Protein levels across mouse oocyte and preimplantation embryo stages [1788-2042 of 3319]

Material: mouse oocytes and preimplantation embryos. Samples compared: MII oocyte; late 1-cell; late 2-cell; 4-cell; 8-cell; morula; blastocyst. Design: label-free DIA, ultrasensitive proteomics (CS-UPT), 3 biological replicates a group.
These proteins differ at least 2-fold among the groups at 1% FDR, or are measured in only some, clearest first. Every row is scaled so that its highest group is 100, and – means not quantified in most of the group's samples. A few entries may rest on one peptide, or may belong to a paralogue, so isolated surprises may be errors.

Gene name	Accession	Protein	MII oocyte	late 1-cell	late 2-cell	4-cell	8-cell	morula	blastocyst
Pdcd5	P56812	Programmed cell death protein 5	81	93	95	100	79	76	31
Exosc8	Q9D753	Exosome complex component RRP43	50	37	27	38	46	46	100
Selenoo	Q9DBC0	Protein adenylyltransferase SelO, mitochondrial	97	99	100	97	86	79	35
Wrnip1	Q91XU0	ATPase WRNIP1	76	100	46	37	28	24	44
Mmtag2	Q99LX5	Multiple myeloma tumor-associated protein 2 homolog	–	12	–	–	20	41	100
Xrcc4	Q924T3	DNA repair protein XRCC4	99	100	96	91	74	65	38
Dek	Q7TNV0	Protein DEK	46	46	71	72	78	78	100
Grb2	Q60631	Growth factor receptor-bound protein 2	47	46	61	63	92	100	100
Lgals1	P16045	Galectin-1	–	–	10	20	–	–	100
Marcks	P26645	Myristoylated alanine-rich C-kinase substrate	24	35	38	29	33	22	100
Tbca	P48428	Tubulin-specific chaperone A	75	71	100	84	70	72	29
Aspm	Q8CJ27	Abnormal spindle-like microcephaly-associated protein homolog	100	80	76	69	73	72	30
IntS13	Q8QZV7	Integrator complex subunit 13	32	34	25	35	44	28	100
Prpf19	Q99KP6	Pre-mRNA-processing factor 19	41	48	44	50	49	69	100
Hmox2	O70252	Heme oxygenase 2	89	89	100	93	64	46	40
Ormdl1/Ormdl2	Q921I0	ORM1-like protein 1	52	100	54	23	21	17	61
Anln	Q8K298	Anillin	50	43	46	52	65	62	100
Rbm7	Q9CQT2	RNA-binding protein 7	20	43	35	33	41	31	100
Ywhah	P68510	14-3-3 protein eta	81	76	87	100	79	88	39
Yap1	P46938	Transcriptional coactivator YAP1	52	93	100	76	59	68	38
Rhot2	Q8JZN7	Mitochondrial Rho GTPase 2	91	100	90	81	64	72	40
Polr2d	Q9D7M8	DNA-directed RNA polymerase II subunit RPB4	62	60	100	85	63	66	27
Stam	P70297	Signal transducing adapter molecule 1	24	30	18	–	25	–	100
Pfkm	P47857	ATP-dependent 6-phosphofructokinase, muscle type	88	86	96	100	97	84	41
Ppp6r1	Q7TSI3	Serine/threonine-protein phosphatase 6 regulatory subunit 1	100	96	92	90	71	53	41
Cacfd1	Q8BG21	Calcium channel flower homolog	47	100	85	76	58	37	24
Rdh14	Q9ERI6	Retinol dehydrogenase 14	90	100	93	97	91	64	39
Rest	Q8VIG1	RE1-silencing transcription factor	29	51	100	54	42	29	71
Nlrp4c	Q3TKR3	NACHT, LRR and PYD domains-containing protein 4C	50	61	20	34	20	36	100
Atg9a	Q68FE2	Autophagy-related protein 9A	31	44	40	34	41	54	100
Ckap5	A2AGT5	Cytoskeleton-associated protein 5	88	91	100	99	93	78	45
Vps33b	P59016	Vacuolar protein sorting-associated protein 33B	91	98	97	100	94	79	43
Eif5b	Q05D44	Eukaryotic translation initiation factor 5B	48	44	51	54	83	100	92
Stk25	Q9Z2W1	Serine/threonine-protein kinase 25	87	100	62	59	49	30	33
Tvp23b	Q9D8T4	Golgi apparatus membrane protein TVP23 homolog B	91	100	75	67	58	24	55
Sumo3	Q9Z172	Small ubiquitin-related modifier 3	93	100	71	58	42	47	22
Rbm8a	Q9CWZ3	RNA-binding protein 8A	31	33	44	50	62	63	100
Tle3	Q08122	Transducin-like enhancer protein 3	16	13	22	17	32	58	100
Prmt3	Q922H1	Protein arginine N-methyltransferase 3	20	43	39	35	57	81	100
Madd	Q80U28	MAP kinase-activating death domain protein	100	95	76	47	58	36	15
Zfand2b	Q91X58	AN1-type zinc finger protein 2B	21	100	98	86	42	47	24
Snupn	Q80W37	Snurportin-1	97	77	76	100	92	86	31
Timm22	Q9CQ85	Mitochondrial import inner membrane translocase subunit Tim22	–	–	13	11	37	35	100
Pmpcb	Q9CXT8	Mitochondrial-processing peptidase subunit beta	38	43	37	38	52	55	100
Sumo1	P63166	Small ubiquitin-related modifier 1	65	56	42	51	67	98	100
Wdr91	Q7TMQ7	WD repeat-containing protein 91	37	36	36	37	60	69	100
Glrx	Q9QUH0	Glutaredoxin-1	96	96	100	89	73	71	30
Cyb5b	Q9CQX2	Cytochrome b5 type B	81	75	100	100	70	65	39
Ppib	P24369	Peptidyl-prolyl cis-trans isomerase B	76	81	90	100	68	49	55
Cpox	P36552	Oxygen-dependent coproporphyrinogen-III oxidase, mitochondrial	42	43	42	44	53	57	100
Becn1	O88597	Beclin-1	100	78	91	96	79	57	35
Rbbp4	Q60972	Histone-binding protein RBBP4	100	88	49	49	44	61	80
Gtf2b	P62915	Transcription initiation factor IIB	81	100	72	50	38	43	77
Patl2	A2ARM1	Protein PAT1 homolog 2	100	42	14	–	–	–	21
Spint1	Q9R097	Kunitz-type protease inhibitor 1	24	15	–	–	19	32	100
Eif4e2	Q8BMB3	Eukaryotic translation initiation factor 4E type 2	29	29	31	23	50	48	100
Qdpr	Q8BVI4	Dihydropteridine reductase	83	80	100	95	89	100	36
Ddx31	Q6NZQ2	ATP-dependent DNA helicase DDX31	–	–	39	18	69	59	100
Sf3b6	P59708	Splicing factor 3B subunit 6	38	43	30	32	44	54	100
Ccdc69	Q3TCJ8	Coiled-coil domain-containing protein 69	100	58	35	20	17	8	8
Dynll1	P63168	Dynein light chain 1, cytoplasmic	100	61	64	61	55	39	31
Rpp30	O88796	Ribonuclease P protein subunit p30	–	–	–	–	22	32	100
Golga7	Q91W53	Golgin subfamily A member 7	97	100	74	70	22	45	57
Pcyt2	Q922E4	Ethanolamine-phosphate cytidylyltransferase	33	35	32	41	52	100	79
Ahcyl2	Q68FL4	Putative adenosylhomocysteinase 3	88	93	100	100	96	87	47
Chmp2b	Q8BJF9	Charged multivesicular body protein 2b	100	88	83	83	51	44	43
Nelfa	Q8BG30	Negative elongation factor A	26	20	32	33	36	29	100
Pdlim5	Q8CI51	PDZ and LIM domain protein 5	31	29	40	44	51	65	100
Mettl3	Q8C3P7	N(6)-adenosine-methyltransferase catalytic subunit METTL3	43	34	27	–	56	12	100
Safb	D3YXK2	Scaffold attachment factor B1	42	41	44	47	71	74	100
Cpt1a	P97742	Carnitine O-palmitoyltransferase 1, liver isoform	–	–	–	–	–	13	100
Vti1a	O89116	Vesicle transport through interaction with t-SNAREs homolog 1A	91	84	98	100	72	66	37
Xrcc5	P27641	X-ray repair cross-complementing protein 5	91	100	69	64	57	49	48
Zpr1	Q62384	Zinc finger protein ZPR1	40	40	51	60	72	100	60
Tmem120a	Q8C1E7	Transmembrane protein 120A	100	89	59	52	33	29	64
Iqsec1	Q8R0S2	IQ motif and SEC7 domain-containing protein 1	86	89	100	100	57	54	31
Plxnb2	B2RXS4	Plexin-B2	100	79	82	80	64	67	44
Vkorc1	Q9CRC0	Vitamin K epoxide reductase complex subunit 1	80	69	100	81	54	38	15
Rnf122	Q8BP31	RING finger protein 122	79	86	96	100	46	31	–
Tiam1	Q60610	Rho guanine nucleotide exchange factor TIAM1	87	93	100	67	60	45	38
Oog2	Q7TPX8	Oogenesin-2	100	71	78	75	52	22	–
Actb	P60710	Actin, cytoplasmic 1	37	100	66	71	14	51	15
Ddb2	Q99J79	DNA damage-binding protein 2	100	50	15	–	–	29	44
Glo1	Q9CPU0	Lactoylglutathione lyase	88	79	100	84	80	76	39
Gstp2	P46425	Glutathione S-transferase P 2	–	–	–	17	–	18	100
Ythdf3	Q8BYK6	YTH domain-containing family protein 3	83	79	42	44	51	43	100
Actl6a	Q9Z2N8	Actin-like protein 6A	53	50	44	46	53	72	100
Pabpn1l	Q5XFR0	Embryonic polyadenylate-binding protein 2	100	34	–	–	–	13	41
Mrps30	Q9D0G0	Large ribosomal subunit protein mL65	32	40	39	43	65	71	100
Surf2	P09926	Surfeit locus protein 2	–	–	–	–	12	64	100
Farsa	Q8C0C7	Phenylalanine--tRNA ligase alpha subunit	49	47	49	53	78	84	100
Trappc3	O55013	Trafficking protein particle complex subunit 3	83	100	85	91	65	66	41
Znhit6	Q3UFB2	Box C/D snoRNA protein 1	–	–	17	29	47	45	100
Med18	Q9CZ82	Mediator of RNA polymerase II transcription subunit 18	92	93	41	39	68	68	100
Lin28a	Q8K3Y3	Protein lin-28 homolog A	38	50	34	33	39	29	100
Fnbp1l	Q8K012	Formin-binding protein 1-like	77	100	94	97	71	60	41
Iws1	Q8C1D8	Protein IWS1 homolog	36	29	34	41	54	49	100
Mastl	Q8C0P0	Serine/threonine-protein kinase greatwall	61	100	61	63	44	34	37
Tbcc	Q8VCN9	Tubulin-specific chaperone C	70	73	100	87	67	74	31
Sh3bgrl3	Q91VW3	SH3 domain-binding glutamic acid-rich-like protein 3	97	100	100	90	65	62	33
Zzef1	Q5SSH7	Zinc finger ZZ-type and EF-hand domain-containing protein 1	83	100	91	82	70	64	31
Mcm4	P49717	DNA replication licensing factor MCM4	51	43	44	45	50	61	100
Lrba	Q9ESE1	Lipopolysaccharide-responsive and beige-like anchor protein	23	25	34	21	30	28	100
Prkci	Q62074	Protein kinase C iota type	33	54	56	24	10	47	100
Sf3b4	Q8QZY9	Splicing factor 3B subunit 4	25	19	26	31	32	43	100
Fxr1	Q61584	RNA-binding protein FXR1	100	88	57	54	48	43	71
Degs1	O09005	Sphingolipid delta(4)-desaturase DES1	100	98	100	87	60	41	36
Glmn	Q8BZM1	Glomulin	100	83	95	99	96	82	37
Naa40	Q8VE10	N-alpha-acetyltransferase 40	100	67	21	21	–	23	65
Kdm3b	Q6ZPY7	Lysine-specific demethylase 3B	–	25	–	9	28	41	100
Gnl2	Q99LH1	Nucleolar GTP-binding protein 2	43	–	24	28	56	54	100
Kif15	Q6P9L6	Kinesin-like protein KIF15	–	9	51	–	29	43	100
Ilk	O55222	Scaffold protein ILK	12	–	19	–	38	46	100
Bik	O70337	Bcl-2-interacting killer	64	46	100	83	50	32	–
Pik3ca	P42337	Phosphatidylinositol 4,5-bisphosphate 3-kinase catalytic subunit alpha isoform	100	78	74	79	51	57	24
Snrnp27	Q8K194	U4/U6.U5 small nuclear ribonucleoprotein 27 kDa protein	93	86	45	29	47	52	100
Izumo1r	Q9EQF4	Sperm-egg fusion protein Juno	100	9	21	20	20	–	11
Gja4	P28235	Gap junction alpha-4 protein	87	92	100	79	68	34	36
Exosc4	Q921I9	Exosome complex component RRP41	44	41	40	43	44	61	100
Pmpca	Q9DC61	Mitochondrial-processing peptidase subunit alpha	46	37	43	47	54	63	100
Stt3b	Q3TDQ1	Dolichyl-diphosphooligosaccharide--protein glycosyltransferase subunit STT3B	100	92	75	72	56	44	45
Trim75	Q3UWZ0	Tripartite motif-containing protein 75	100	54	13	8	–	–	17
Hibch	Q8QZS1	3-hydroxyisobutyryl-CoA hydrolase, mitochondrial	36	43	40	55	53	55	100
Alg1	Q921Q3	Chitobiosyldiphosphodolichol beta-mannosyltransferase	100	89	74	68	33	38	30
Farsb	Q9WUA2	Phenylalanine--tRNA ligase beta subunit	47	50	51	56	73	83	100
Atat1	Q8K341	Alpha-tubulin N-acetyltransferase 1	–	100	50	57	–	16	–
Emd	O08579	Emerin	34	37	40	39	35	37	100
Sf3a2	Q62203	Splicing factor 3A subunit 2	35	42	38	40	48	54	100
Dpf3	P58269	Zinc finger protein DPF3	21	21	47	42	49	66	100
Zdhhc5	Q8VDZ4	Palmitoyltransferase ZDHHC5	–	–	18	–	28	20	100
Upp1	P52624	Uridine phosphorylase 1	100	71	86	85	79	63	35
Polr3g	Q6NXY9	DNA-directed RNA polymerase III subunit RPC7	–	–	22	30	57	93	100
Acad9	Q8JZN5	Complex I assembly factor ACAD9, mitochondrial	50	46	41	45	43	49	100
Elp3	Q9CZX0	Elongator complex protein 3	33	31	32	18	26	31	100
Nle1	Q8VEJ4	Notchless protein homolog 1	38	36	40	46	61	78	100
Luc7l2	Q7TNC4	Putative RNA-binding protein Luc7-like 2	40	41	37	45	58	65	100
Calb1	P12658	Calbindin	80	91	92	100	85	63	37
Ada	P03958	Adenosine deaminase	64	83	91	100	71	83	42
Rab4a	P56371	Ras-related protein Rab-4A	93	85	100	96	78	87	38
Mrps12	O35680	Small ribosomal subunit protein uS12m	18	18	24	25	25	14	100
Rab1b	Q9D1G1	Ras-related protein Rab-1B	83	100	94	97	98	80	40
Zbtb11	G5E8B9	Zinc finger and BTB domain-containing protein 11	35	100	49	50	29	13	18
Gpt2	Q8BGT5	Alanine aminotransferase 2	60	80	31	100	–	14	–
Tmed9	Q99KF1	Transmembrane emp24 domain-containing protein 9	100	95	100	91	70	68	40
Stmn1	P54227	Stathmin	61	100	85	92	82	75	35
Bax	Q07813	Apoptosis regulator BAX	26	41	38	38	40	48	100
Tubb6	Q922F4	Tubulin beta-6 chain	90	91	97	90	93	100	45
Tnks	Q6PFX9	Poly [ADP-ribose] polymerase tankyrase-1	79	100	18	63	52	–	–
Dmap1	Q9JI44	DNA methyltransferase 1-associated protein 1	50	40	25	25	46	48	100
Mdh1	P14152	Malate dehydrogenase, cytoplasmic	74	87	88	100	83	87	42
Sec11a	Q9R0P6	Signal peptidase complex catalytic subunit SEC11A	99	100	81	73	48	44	80
Dcaf1	Q80TR8	DDB1- and CUL4-associated factor 1	69	68	45	39	49	73	100
Etfa	Q99LC5	Electron transfer flavoprotein subunit alpha, mitochondrial	52	46	44	52	52	62	100
Mtmr2	Q9Z2D1	Phosphatidylinositol-3,5-bisphosphate 3-phosphatase MTMR2	74	100	93	88	67	63	41
Atp6ap1	Q9R1Q9	V-type proton ATPase subunit S1	89	79	96	100	72	48	36
Bmal1	Q9WTL8	Basic helix-loop-helix ARNT-like protein 1	80	100	20	–	–	–	–
Tubb3	Q9ERD7	Tubulin beta-3 chain	88	91	99	95	97	100	45
Pter	Q60866	N-acetyltaurine hydrolase	85	66	86	100	94	91	39
B2m	P01887	Beta-2-microglobulin	54	69	100	70	46	22	46
Rngtt	O55236	mRNA-capping enzyme	–	–	–	20	71	64	100
Ndfip1	Q8R0W6	NEDD4 family-interacting protein 1	68	100	78	72	41	25	32
Col4a2	P08122	Collagen alpha-2(IV) chain	77	29	41	30	48	41	100
Rsl24d1	Q99L28	Probable ribosome biogenesis protein RLP24	–	–	19	32	46	71	100
Sacm1l	Q9EP69	Phosphatidylinositol-3-phosphatase SAC1	78	85	88	100	81	50	47
Acd	Q5EE38	Adrenocortical dysplasia protein	53	100	51	45	40	16	36
Tcl1b5	P56845	Protein TCL1B5	61	58	96	100	69	50	17
Hsd17b4	P51660	Peroxisomal multifunctional enzyme type 2	79	83	93	93	91	100	47
Wdr1	O88342	WD repeat-containing protein 1	89	83	89	100	78	84	41
Xrn2	Q9DBR1	5'-3' exoribonuclease 2	47	55	42	39	53	57	100
Bcl7c	O08664	B-cell CLL/lymphoma 7 protein family member C	87	100	58	43	28	30	38
Mrpl34	Q99N91	Large ribosomal subunit protein bL34m	16	13	–	–	29	34	100
Scrib	Q80U72	Protein scribble homolog	–	24	–	–	43	34	100
Dnajb6	O54946	DnaJ homolog subfamily B member 6	51	41	43	48	68	100	90
Mad2l1bp	Q9DCX1	MAD2L1-binding protein	39	43	63	100	94	75	39
Glt8d1	Q6NSU3	Glycosyltransferase 8 domain-containing protein 1	85	93	100	78	58	34	31
Ano10	Q8BH79	Anoctamin-10	100	81	91	100	75	42	33
Cwf19l1	Q8CI33	CWF19-like protein 1	41	45	31	41	58	69	100
Dus3l	Q91XI1	tRNA-dihydrouridine(47) synthase [NAD(P)(+)]-like	16	–	–	–	66	92	100
Brd4	Q9ESU6	Bromodomain-containing protein 4	12	24	28	27	42	62	100
Mesd	Q9ERE7	LRP chaperone MESD	78	74	51	47	33	29	100
Bend3	Q6PAL0	BEN domain-containing protein 3	–	–	6	11	59	44	100
Psmd11	Q8BG32	26S proteasome non-ATPase regulatory subunit 11	44	36	42	42	64	72	100
Dcaf6	Q9DC22	DDB1- and CUL4-associated factor 6	71	100	15	–	–	–	–
Eral1	Q9CZU4	GTPase Era, mitochondrial	–	13	36	41	35	59	100
Lemd2	Q6DVA0	LEM domain-containing protein 2	80	100	83	57	23	37	41
Ppp2r2a	Q6P1F6	Serine/threonine-protein phosphatase 2A 55 kDa regulatory subunit B alpha isoform	43	39	52	67	77	100	83
Esd	Q9R0P3	S-formylglutathione hydrolase	70	75	80	100	83	81	41
Ckb	Q04447	Creatine kinase B-type	83	82	93	100	81	91	44
Snx4	Q91YJ2	Sorting nexin-4	40	48	42	37	61	51	100
Ccdc137	Q8R0K4	Coiled-coil domain-containing protein 137	–	–	22	35	34	52	100
Ywhae	P62259	14-3-3 protein epsilon	70	63	79	94	74	100	37
Tmem258	P61166	Dolichyl-diphosphooligosaccharide--protein glycosyltransferase subunit TMEM258	21	100	80	87	28	14	18
Wdr55	Q9CX97	WD repeat-containing protein 55	–	–	–	–	100	–	16
Dennd1a	Q8K382	DENN domain-containing protein 1A	88	100	77	61	43	36	31
Mcm3ap	Q9WUU9	Germinal-center associated nuclear protein	83	100	38	29	48	31	82
Fn1	P11276	Fibronectin	25	28	23	22	23	30	100
Rsc1a1	Q9ER99	Regulatory solute carrier protein family 1 member 1	91	100	92	80	76	65	29
Prr5l	A2AVJ5	Proline-rich protein 5-like	96	100	97	76	74	48	23
Atf7ip	Q7TT18	Activating transcription factor 7-interacting protein 1	29	34	67	68	25	25	100
Cenpa	O35216	Histone H3-like centromeric protein A	66	32	–	9	55	18	100
Srp9	P49962	Signal recognition particle 9 kDa protein	39	34	38	42	63	60	100
Mrpl41	Q9CQN7	Large ribosomal subunit protein mL41	33	39	44	45	42	52	100
Bnc1	O35914	Zinc finger protein basonuclin-1	17	100	–	–	–	–	–
Necap2	Q9D1J1	Adaptin ear-binding coat-associated protein 2	86	100	79	80	67	61	34
Slc35a2	Q9R0M8	UDP-galactose translocator	71	100	97	83	77	67	32
Mad1l1	Q9WTX8	Mitotic spindle assembly checkpoint protein MAD1	32	31	26	23	48	54	100
Cherp	Q8CGZ0	Calcium homeostasis endoplasmic reticulum protein	56	53	39	41	58	60	100
Senp8	Q9D2Z4	Sentrin-specific protease 8	70	90	100	82	75	80	30
Dck	P43346	Deoxycytidine kinase	–	–	12	19	38	60	100
Uxs1	Q91XL3	UDP-glucuronic acid decarboxylase 1	100	84	77	63	56	53	36
Ctnnb1	Q02248	Catenin beta-1	63	83	48	50	47	55	100
Rdh12	Q8BYK4	Retinol dehydrogenase 12	100	88	77	77	49	38	16
Mycbp	Q9EQS3	c-Myc-binding protein	100	40	48	30	18	41	45
Q5XFZ0	Q5XFZ0	UPF0711 protein C18orf21 homolog	–	–	–	–	15	13	100
Lrrc57	Q9D1G5	Leucine-rich repeat-containing protein 57	76	93	97	100	84	84	46
Iqgap2	Q3UQ44	Ras GTPase-activating-like protein IQGAP2	78	76	100	95	91	79	42
Lss	Q8BLN5	Lanosterol synthase	31	41	36	44	48	48	100
Sergef	Q80YD6	Secretion-regulating guanine nucleotide exchange factor	72	76	94	82	95	100	30
Prkar1a	Q9DBC7	cAMP-dependent protein kinase type I-alpha regulatory subunit	52	47	44	46	51	52	100
Pycr2	Q922Q4	Pyrroline-5-carboxylate reductase 2	85	100	90	91	56	35	94
Scaf8	Q6DID3	SR-related and CTD-associated factor 8	58	75	27	37	36	54	100
Mtss1	Q8R1S4	Protein MTSS 1	49	100	72	56	38	36	32
Papss1	Q60967	Bifunctional 3'-phosphoadenosine 5'-phosphosulfate synthase 1	89	100	83	78	42	57	30
Atp8a1	P70704	Phospholipid-transporting ATPase IA	92	94	100	99	90	76	46
Tuba1a	P68369	Tubulin alpha-1A chain	79	77	88	100	80	88	43
Ddx46	Q569Z5	Probable ATP-dependent RNA helicase DDX46	45	47	50	48	65	65	100
Exosc3	Q7TQK4	Exosome complex component RRP40	33	45	39	39	47	57	100
Rassf5	Q5EBH1	Ras association domain-containing protein 5	100	68	57	53	29	13	–
Zc3hc1	Q80YV2	Zinc finger C3HC-type protein 1	–	–	26	33	57	91	100
Rab33b	O35963	Ras-related protein Rab-33B	63	90	74	100	71	64	32
Crnkl1	P63154	Crooked neck-like protein 1	100	88	42	52	72	80	92
Trmt61a	Q80XC2	tRNA (adenine(58)-N(1))-methyltransferase catalytic subunit TRMT61A	–	–	–	15	28	45	100
Gfus	P23591	GDP-L-fucose synthase	84	84	86	100	93	88	43
Pik3r4	Q8VD65	Phosphoinositide 3-kinase regulatory subunit 4	100	94	94	95	97	80	46
Ncstn	P57716	Nicastrin	85	88	97	100	91	98	36
Klhl18	E9Q4F2	Kelch-like protein 18	100	80	68	66	72	47	25
Spryd4	Q91WK1	SPRY domain-containing protein 4	32	–	23	–	–	–	100
Ergic3	Q9CQE7	Endoplasmic reticulum-Golgi intermediate compartment protein 3	89	100	95	88	65	50	43
Hk1	P17710	Hexokinase-1	51	30	27	30	63	77	100
Acot8	P58137	Acyl-coenzyme A thioesterase 8	76	83	89	100	88	98	45
Stx16	Q8BVI5	Syntaxin-16	69	100	94	87	57	57	23
Ubxn8	Q9QZ49	UBX domain-containing protein 8	–	18	20	–	38	70	100
Rubcn	Q80U62	Run domain Beclin-1-interacting and cysteine-rich domain-containing protein	87	100	74	66	69	49	34
Rap1gds1	E9Q912	Rap1 GTPase-GDP dissociation stimulator 1	90	86	100	98	96	75	42
Aldoa	P05064	Fructose-bisphosphate aldolase A	78	81	93	100	79	84	44
Kifc3	O35231	Kinesin-like protein KIFC3	41	54	36	28	61	100	47
Taf9b	Q6NZA9	Transcription initiation factor TFIID subunit 9B	16	100	–	–	–	–	–
Ddt	O35215	D-dopachrome decarboxylase	78	69	87	100	79	76	35
Znfx1	Q8R151	NFX1-type zinc finger-containing protein 1	100	84	38	31	25	26	32
Vcpip1	Q8CDG3	Deubiquitinating protein VCPIP1	90	86	100	97	81	71	47
Nelfb	Q8C4Y3	Negative elongation factor B	15	–	–	–	19	31	100
Coro7	Q9D2V7	Coronin-7	91	93	93	100	94	80	41
Usp47	Q8BY87	Ubiquitin carboxyl-terminal hydrolase 47	100	100	98	92	83	62	44
Tcl1b1	P56840	Protein TCL1B1	99	55	96	100	97	69	32
Spart	Q8R1X6	Spartin	82	100	96	94	70	47	56